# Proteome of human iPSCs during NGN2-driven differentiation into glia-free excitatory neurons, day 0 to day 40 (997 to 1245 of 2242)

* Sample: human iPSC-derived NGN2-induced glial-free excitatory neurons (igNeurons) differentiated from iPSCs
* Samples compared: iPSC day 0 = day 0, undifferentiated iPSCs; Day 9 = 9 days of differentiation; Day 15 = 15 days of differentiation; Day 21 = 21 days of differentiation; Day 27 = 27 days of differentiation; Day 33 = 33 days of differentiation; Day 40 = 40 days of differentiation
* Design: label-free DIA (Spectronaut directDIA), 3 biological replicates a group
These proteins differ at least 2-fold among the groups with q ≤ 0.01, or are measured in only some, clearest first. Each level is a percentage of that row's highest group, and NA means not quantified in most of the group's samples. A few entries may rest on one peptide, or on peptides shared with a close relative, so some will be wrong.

gene,protein_name,iPSC day 0,Day 9,Day 15,Day 21,Day 27,Day 33,Day 40
EEF1A1P5,Putative elongation factor 1-alpha-like 3,100,34,26,28,26,18,16
NDUFB9,NADH dehydrogenase [ubiquinone] 1 beta subcomplex subunit 9,24,49,40,58,70,92,100
RPS10,Small ribosomal subunit protein eS10,100,32,24,25,24,22,22
PCNP,PEST proteolytic signal-containing nuclear protein,100,49,37,28,20,25,23
MACROD1,ADP-ribose glycohydrolase MACROD1,NA,25,26,49,63,79,100
BEND3,BEN domain-containing protein 3,100,12,10,11,NA,8,NA
SNPH,Syntaphilin,NA,13,41,41,71,81,100
ACAA2,"3-ketoacyl-CoA thiolase, mitochondrial",50,100,60,40,34,27,26
MECR,"Enoyl-[acyl-carrier-protein] reductase, mitochondrial",18,46,42,42,61,74,100
ZNF281,Zinc finger protein 281,100,11,17,NA,NA,NA,NA
RPS15,Small ribosomal subunit protein uS19,100,29,32,23,25,22,20
MLH1,DNA mismatch repair protein Mlh1,100,16,22,19,17,15,17
DCTN3,Dynactin subunit 3,20,96,63,90,84,97,100
DIAPH1,Protein diaphanous homolog 1,100,35,31,31,32,30,30
DNAAF5,Dynein axonemal assembly factor 5,100,14,7,12,16,10,12
RBKS,Ribokinase,28,73,100,96,87,84,77
SLIRP,"SRA stem-loop-interacting RNA-binding protein, mitochondrial",100,46,28,35,42,40,45
CBX3,Chromobox protein homolog 3,100,51,37,35,40,24,21
PRXL2A,Peroxiredoxin-like 2A,34,89,90,93,91,100,99
UBA2,SUMO-activating enzyme subunit 2,100,92,71,53,46,33,28
ELP1,Elongator complex protein 1,100,31,31,32,38,31,39
ALYREF,THO complex subunit 4,100,75,60,44,31,28,22
DCTN5,Dynactin subunit 5,16,73,88,84,100,84,86
RANBP6,Ran-binding protein 6,30,55,58,70,84,94,100
ATL3,Atlastin-3,100,54,17,NA,6,27,33
PCID2,PCI domain-containing protein 2,100,18,15,24,12,12,10
CMPK1,UMP-CMP kinase,33,85,86,100,94,93,82
DAZAP1,DAZ-associated protein 1,100,50,48,43,37,28,26
GCN1,Stalled ribosome sensor GCN1,100,45,40,36,33,31,33
DDX27,Probable ATP-dependent RNA helicase DDX27,100,31,25,25,28,15,19
PREPL,Prolyl endopeptidase-like,9,100,54,44,58,51,58
PTPN9,Tyrosine-protein phosphatase non-receptor type 9,6,28,48,26,64,100,97
SMC3,Structural maintenance of chromosomes protein 3,100,32,29,29,17,21,18
GNG2,Guanine nucleotide-binding protein G(I)/G(S)/G(O) subunit gamma-2,NA,29,39,74,64,100,86
OGA,Protein O-GlcNAcase,29,75,100,100,90,78,82
ITGA7,Integrin alpha-7,8,100,91,80,64,74,74
PFKM,"ATP-dependent 6-phosphofructokinase, muscle type",34,80,100,95,88,80,80
ABLIM1,Actin-binding LIM protein 1,8,24,52,77,90,99,100
NUP37,Nucleoporin Nup37,100,26,19,9,19,12,6
CDK1,Cyclin-dependent kinase 1,100,NA,NA,NA,2,NA,NA
HNRNPAB,Heterogeneous nuclear ribonucleoprotein A/B,100,73,62,41,35,27,22
TOE1,Target of EGR1 protein 1,100,19,14,14,16,15,14
RBM14,RNA-binding protein 14,100,64,61,51,44,34,32
LMNA,Prelamin-A/C,100,8,10,8,22,25,35
POLA1,DNA polymerase alpha catalytic subunit,100,12,NA,NA,NA,NA,NA
GRIA4,Glutamate receptor 4,NA,25,62,83,95,90,100
PES1,Pescadillo homolog,100,14,16,14,16,16,10
TUBA1C,Tubulin alpha-1C chain,10,35,49,52,100,99,89
AATF,Protein AATF,100,31,30,21,14,NA,NA
POLR3A,DNA-directed RNA polymerase III subunit RPC1,100,14,19,12,NA,NA,NA
HINT2,Adenosine 5'-monophosphoramidase HINT2,26,100,87,75,66,63,74
NPTN,Neuroplastin,18,24,35,66,62,83,100
VRK1,Serine/threonine-protein kinase VRK1,100,35,19,9,20,13,16
PLCB1,"1-phosphatidylinositol 4,5-bisphosphate phosphodiesterase beta-1",NA,24,48,70,92,94,100
CNOT1,CCR4-NOT transcription complex subunit 1,100,57,58,49,44,35,35
POLR2E,"DNA-directed RNA polymerases I, II, and III subunit RPABC1",100,40,33,27,20,22,23
GALNT17,Polypeptide N-acetylgalactosaminyltransferase 17,16,25,40,83,99,91,100
HNRNPLL,Heterogeneous nuclear ribonucleoprotein L-like,83,100,80,68,59,37,30
CYP2S1,Cytochrome P450 2S1,100,6,3,2,4,4,4
PPP1R18,Phostensin,18,89,91,100,89,64,62
HGS,Hepatocyte growth factor-regulated tyrosine kinase substrate,29,77,100,96,91,87,81
WDR36,WD repeat-containing protein 36,100,21,24,11,12,13,12
ECEL1,Endothelin-converting enzyme-like 1,NA,12,30,42,66,90,100
ANK3,Ankyrin-3,24,60,81,78,96,98,100
ANXA6,Annexin A6,34,56,31,50,63,90,100
NDUFS3,"NADH dehydrogenase [ubiquinone] iron-sulfur protein 3, mitochondrial",30,53,50,65,74,89,100
PURA,Transcriptional activator protein Pur-alpha,NA,35,54,62,79,86,100
RBM8A,RNA-binding protein 8A,100,61,42,37,34,27,21
AP2B1,AP-2 complex subunit beta,35,66,82,88,98,100,99
EIF3M,Eukaryotic translation initiation factor 3 subunit M,100,36,22,22,22,27,25
INTS14,Integrator complex subunit 14,100,26,19,11,11,NA,NA
ACAA1,"3-ketoacyl-CoA thiolase, peroxisomal",33,27,35,56,69,79,100
THOP1,Thimet oligopeptidase,100,50,44,36,27,28,31
POLR2G,DNA-directed RNA polymerase II subunit RPB7,100,20,8,NA,11,7,11
RPL19,Large ribosomal subunit protein eL19,100,33,29,34,27,20,20
DHX38,Pre-mRNA-splicing factor ATP-dependent RNA helicase PRP16,100,30,24,19,4,NA,NA
PRR36,Proline-rich protein 36,25,66,100,91,91,94,87
PTK7,Inactive tyrosine-protein kinase 7,100,29,24,26,25,27,30
XPO1,Exportin-1,100,39,34,32,33,36,33
EEF1A2,Elongation factor 1-alpha 2,48,26,56,86,100,96,94
EIF5B,Eukaryotic translation initiation factor 5B,100,46,33,35,37,27,26
HSP90AB1,Heat shock protein HSP 90-beta,100,32,22,30,32,27,32
METTL13,eEF1A lysine and N-terminal methyltransferase,100,32,31,27,28,24,21
EDF1,Endothelial differentiation-related factor 1,100,26,15,15,18,14,13
RPA3,Replication protein A 14 kDa subunit,100,47,26,25,23,24,24
ERO1A,ERO1-like protein alpha,23,46,54,57,69,77,100
PPM1G,Protein phosphatase 1G,100,51,51,42,36,31,30
SHPK,Sedoheptulokinase,100,63,37,29,38,19,17
ITGA6,Integrin alpha-6,100,28,30,28,31,40,42
ATP2C1,Calcium-transporting ATPase type 2C member 1,33,58,68,75,90,97,100
SRPK1,SRSF protein kinase 1,100,22,12,21,12,8,13
WDR18,WD repeat-containing protein 18,100,48,44,31,31,27,18
RPRD1A,Regulation of nuclear pre-mRNA domain-containing protein 1A,100,43,38,29,29,20,26
ACTBL2,Beta-actin-like protein 2,31,94,100,92,83,75,62
CWC15,Spliceosome-associated protein CWC15 homolog,77,65,67,63,70,100,16
UBQLN2,Ubiquilin-2,27,74,79,79,76,90,100
FLOT2,Flotillin-2,34,69,80,99,95,100,96
SLC25A3,Solute carrier family 25 member 3,27,68,72,77,84,94,100
EPHX1,Epoxide hydrolase 1,30,70,55,54,66,84,100
PPP4R2,Serine/threonine-protein phosphatase 4 regulatory subunit 2,100,49,41,35,24,26,32
CCAR1,Cell division cycle and apoptosis regulator protein 1,11,100,54,61,35,54,24
EFNB2,Ephrin-B2,NA,16,44,80,85,100,96
PSAP,Prosaposin,16,72,48,62,58,100,90
SEC23B,Protein transport protein Sec23B,100,48,36,27,21,21,15
CPSF6,Cleavage and polyadenylation specificity factor subunit 6,100,70,62,51,41,37,32
BCL9,B-cell CLL/lymphoma 9 protein,100,40,29,32,16,NA,8
SLC23A2,Solute carrier family 23 member 2,20,50,100,86,74,75,67
GPT2,Alanine aminotransferase 2,100,17,6,7,13,6,5
VPS35,Vacuolar protein sorting-associated protein 35,24,51,50,63,85,83,100
MTA1,Metastasis-associated protein MTA1,100,52,39,32,27,21,NA
PSME3,Proteasome activator complex subunit 3,100,34,23,24,21,27,24
SRRT,Serrate RNA effector molecule homolog,14,66,79,91,98,100,90
CDC42EP4,Cdc42 effector protein 4,24,100,94,78,68,65,60
PALM,Paralemmin-1,NA,46,56,84,89,94,100
EIF5,Eukaryotic translation initiation factor 5,100,49,46,41,40,35,34
CAPN5,Calpain-5,26,54,73,80,82,76,100
EIF1AX,"Eukaryotic translation initiation factor 1A, X-chromosomal",100,30,19,22,22,19,13
CYRIB,CYFIP-related Rac1 interactor B,29,75,73,92,100,93,87
BTN2A1,Butyrophilin subfamily 2 member A1,20,84,80,97,100,99,96
PRPF4,U4/U6 small nuclear ribonucleoprotein Prp4,100,56,50,41,36,31,25
SLX9,Ribosome biogenesis protein SLX9 homolog,100,10,NA,NA,NA,NA,NA
PTRH2,"Peptidyl-tRNA hydrolase 2, mitochondrial",100,25,24,21,23,25,28
CYB5R3,NADH-cytochrome b5 reductase 3,35,72,70,77,84,95,100
NOP16,Nucleolar protein 16,100,10,NA,NA,NA,NA,NA
HSD17B4,Peroxisomal multifunctional enzyme type 2,100,24,22,32,33,40,42
PAFAH1B2,Platelet-activating factor acetylhydrolase IB subunit alpha2,34,87,84,92,95,100,94
CD9,CD9 antigen,100,28,18,19,12,NA,NA
RPLP2,Large ribosomal subunit protein P2,100,40,24,28,25,28,28
DMXL2,DmX-like protein 2,26,46,91,88,80,99,100
RAB33A,Ras-related protein Rab-33A,NA,26,62,77,80,99,100
RUNDC3A,RUN domain-containing protein 3A,NA,45,64,80,89,83,100
PDIA6,Protein disulfide-isomerase A6,100,75,52,45,38,38,39
SUGP2,SURP and G-patch domain-containing protein 2,27,81,100,81,76,70,64
DHCR24,Delta(24)-sterol reductase,100,28,20,20,19,18,18
PPP3CA,Protein phosphatase 3 catalytic subunit alpha,33,51,74,85,92,94,100
JPT2,Jupiter microtubule associated homolog 2,100,30,29,30,20,21,13
SUSD2,Sushi domain-containing protein 2,89,100,72,48,28,28,21
DCC,Netrin receptor DCC,8,100,77,57,33,36,50
EIF4A3,Eukaryotic initiation factor 4A-III,100,53,44,32,33,27,23
DSTN,Destrin,33,70,68,91,98,99,100
EIF2S1,Eukaryotic translation initiation factor 2 subunit 1,100,47,35,36,39,38,34
SRSF5,Serine/arginine-rich splicing factor 5,100,67,65,50,42,31,21
EPS15L1,Epidermal growth factor receptor substrate 15-like 1,34,62,89,98,96,96,100
NUP214,Nuclear pore complex protein Nup214,100,61,53,40,28,30,30
CPSF2,Cleavage and polyadenylation specificity factor subunit 2,100,35,26,19,17,15,12
BCAT1,"Branched-chain-amino-acid aminotransferase, cytosolic",100,82,67,48,39,33,33
ARPC5,Actin-related protein 2/3 complex subunit 5,26,88,85,87,100,82,74
DCPS,m7GpppX diphosphatase,100,34,25,22,34,25,16
WNK2,Serine/threonine-protein kinase WNK2,29,60,92,100,99,83,89
PPP1R7,Protein phosphatase 1 regulatory subunit 7,32,74,90,88,100,99,96
GFOD1,Glucose-fructose oxidoreductase domain-containing protein 1,NA,23,56,80,100,90,98
PUS7,Pseudouridylate synthase 7 homolog,100,26,8,8,16,NA,NA
NES,Nestin,30,100,95,71,47,39,31
PPP6R3,Serine/threonine-protein phosphatase 6 regulatory subunit 3,100,29,34,27,24,23,19
PXN,Paxillin,100,55,55,50,47,30,26
EPB41,Protein 4.1,31,100,89,70,62,50,44
NT5C3A,Cytosolic 5'-nucleotidase 3A,100,38,27,31,33,27,27
TUBB,Tubulin beta chain,33,77,100,97,92,90,75
CHD4,Chromodomain-helicase-DNA-binding protein 4,100,74,66,48,37,32,31
TRIM33,E3 ubiquitin-protein ligase TRIM33,100,47,48,31,28,21,22
RBM26,RNA-binding protein 26,100,71,63,51,42,39,32
APLP2,Amyloid beta precursor like protein 2,22,66,79,87,88,94,100
JAM3,Junctional adhesion molecule C,27,80,100,94,78,78,72
KATNB1,Katanin p80 WD40 repeat-containing subunit B1,31,71,89,95,96,89,100
BID,BH3-interacting domain death agonist,100,35,22,24,24,24,18
EIF5A,Eukaryotic translation initiation factor 5A-1,100,40,36,34,35,30,28
AP3B2,AP-3 complex subunit beta-2,20,70,94,79,90,86,100
MARCKS,Myristoylated alanine-rich C-kinase substrate,20,66,88,100,61,97,69
LRBA,Lipopolysaccharide-responsive and beige-like anchor protein,100,29,15,12,5,18,6
CAPN2,Calpain-2 catalytic subunit,29,66,72,78,91,100,95
PRORP,Mitochondrial ribonuclease P catalytic subunit,100,31,26,30,33,39,45
NARS2,Asparaginyl-tRNA synthetase,27,54,71,68,83,81,100
MAP2K4,Dual specificity mitogen-activated protein kinase kinase 4,24,58,65,76,88,100,92
RPS26,Small ribosomal subunit protein eS26,100,33,22,27,26,22,19
FGD4,"FYVE, RhoGEF and PH domain-containing protein 4",28,100,95,87,65,63,64
ADSS2,Adenylosuccinate synthetase isozyme 2,100,32,36,35,35,30,30
UFM1,Ubiquitin-fold modifier 1,31,78,100,93,91,91,82
RPL3L,Ribosomal protein uL3-like,100,31,23,29,22,33,20
PPP3R1,Calcineurin subunit B type 1,16,44,70,100,83,80,87
NDUFB4,NADH dehydrogenase [ubiquinone] 1 beta subcomplex subunit 4,25,46,43,60,77,93,100
DNAJC6,Auxilin,NA,46,62,71,85,84,100
IMMT,MICOS complex subunit MIC60,33,52,64,74,81,82,100
PFDN5,Prefoldin subunit 5,31,74,79,94,98,96,100
RAB7A,Ras-related protein Rab-7a,35,80,83,89,95,99,100
PRRC2C,Protein PRRC2C,100,42,40,34,30,30,29
SND1,Staphylococcal nuclease domain-containing protein 1,100,46,41,44,42,40,38
TENM4,Teneurin-4,NA,25,63,87,79,85,100
CDC42BPB,Serine/threonine-protein kinase MRCK beta,34,93,100,94,98,96,100
TPP2,Tripeptidyl-peptidase 2,100,91,55,46,45,40,40
SMPD4,Sphingomyelin phosphodiesterase 4,100,35,31,25,27,20,29
CSTF1,Cleavage stimulation factor subunit 1,100,54,38,27,24,20,19
POLR2A,DNA-directed RNA polymerase II subunit RPB1,100,42,35,31,25,17,18
NUFIP2,FMR1-interacting protein NUFIP2,100,27,29,30,29,29,34
RALGAPB,Ral GTPase-activating protein subunit beta,34,77,100,94,95,87,86
CASP3,Caspase-3,46,100,67,51,45,38,33
APP,Amyloid-beta precursor protein,31,82,76,89,100,83,91
VPS16,Vacuolar protein sorting-associated protein 16 homolog,31,80,100,96,94,98,90
NPC2,NPC intracellular cholesterol transporter 2,100,45,32,22,19,16,13
LNPEP,Leucyl-cystinyl aminopeptidase,NA,46,82,99,89,91,100
SRCIN1,SRC kinase signaling inhibitor 1,NA,39,60,59,68,75,100
CSTF2,Cleavage stimulation factor subunit 2,100,62,43,35,34,32,28
PRIM1,DNA primase small subunit,100,NA,10,NA,NA,NA,NA
NDUFS5,NADH dehydrogenase [ubiquinone] iron-sulfur protein 5,27,43,34,48,63,80,100
LRP1,Prolow-density lipoprotein receptor-related protein 1,34,70,90,100,93,95,90
DDX47,Probable ATP-dependent RNA helicase DDX47,100,13,8,NA,NA,NA,NA
IPO11,Importin-11,100,36,32,25,25,23,23
NMD3,60S ribosomal export protein NMD3,100,49,35,20,28,28,7
RAB14,Ras-related protein Rab-14,23,51,76,100,78,88,87
VPS45,Vacuolar protein sorting-associated protein 45,28,61,79,82,83,93,100
ATP2B2,Plasma membrane calcium-transporting ATPase 2,NA,16,38,51,56,100,95
GPRASP2,G-protein coupled receptor-associated sorting protein 2,20,67,87,95,100,73,76
FABP7,"Fatty acid-binding protein, brain",100,10,NA,NA,NA,NA,NA
GNB5,Guanine nucleotide-binding protein subunit beta-5,NA,25,51,68,75,85,100
CLTC,Clathrin heavy chain 1,40,66,73,82,91,92,100
PWP1,Periodic tryptophan protein 1 homolog,100,60,39,8,8,9,5
EIF3I,Eukaryotic translation initiation factor 3 subunit I,100,45,41,39,38,34,36
RRBP1,Ribosome-binding protein 1,100,26,17,12,7,6,13
ANXA5,Annexin A5,72,100,65,51,39,35,26
PCDHA6,Protocadherin alpha-6,NA,13,60,72,70,93,100
PITPNM1,Membrane-associated phosphatidylinositol transfer protein 1,NA,30,51,66,82,90,100
TIA1,Cytotoxic granule associated RNA binding protein TIA1,96,100,86,72,56,42,33
EIF4G1,Eukaryotic translation initiation factor 4 gamma 1,100,31,37,32,34,29,29
RPS27,Small ribosomal subunit protein eS27,100,20,32,31,31,29,29
SDAD1,Protein SDA1 homolog,100,12,NA,NA,NA,NA,NA
RBM10,RNA-binding protein 10,78,100,82,64,48,35,32
PGP,Glycerol-3-phosphate phosphatase,100,30,23,29,31,33,35
UQCRQ,Cytochrome b-c1 complex subunit 8,28,53,39,60,61,85,100
MAPK14,Mitogen-activated protein kinase 14,100,17,9,8,13,13,11
ZYX,Zyxin,100,40,24,24,30,30,33
YBX3,Y-box-binding protein 3,100,13,NA,NA,NA,NA,NA
GOT2,"Aspartate aminotransferase, mitochondrial",38,52,65,72,77,92,100
HDAC2,Histone deacetylase 2,100,57,42,40,39,29,28
NUDC,Nuclear migration protein nudC,100,42,34,42,42,47,43
SALL2,Sal-like protein 2,13,61,81,51,100,93,96
DAG1,Dystroglycan 1,100,22,39,50,54,39,53
PCYOX1,Prenylcysteine oxidase 1,27,87,82,82,97,95,100
SF3A2,Splicing factor 3A subunit 2,100,65,52,31,30,24,22
DHCR7,7-dehydrocholesterol reductase,100,45,35,41,40,42,43
DIMT1,Dimethyladenosine transferase,100,13,NA,NA,NA,34,NA
PRKCB,Protein kinase C beta type,18,18,53,85,85,97,100
LNPK,Endoplasmic reticulum junction formation protein lunapark,12,80,100,70,64,67,49
DLG3,Disks large homolog 3,23,81,83,99,91,93,100
TMED7,Transmembrane emp24 domain-containing protein 7,39,95,100,100,95,86,85
ATP6V0A2,V-type proton ATPase 116 kDa subunit a 2,100,50,37,30,21,23,27
SF3B2,Splicing factor 3B subunit 2,100,58,51,33,28,21,15
PPCS,Phosphopantothenate--cysteine ligase,25,69,66,68,93,100,93
FUS,RNA-binding protein FUS,76,100,94,78,51,42,32
YWHAB,14-3-3 protein beta/alpha,29,56,53,73,75,100,94
POLR2B,DNA-directed RNA polymerase II subunit RPB2,100,47,35,31,26,21,24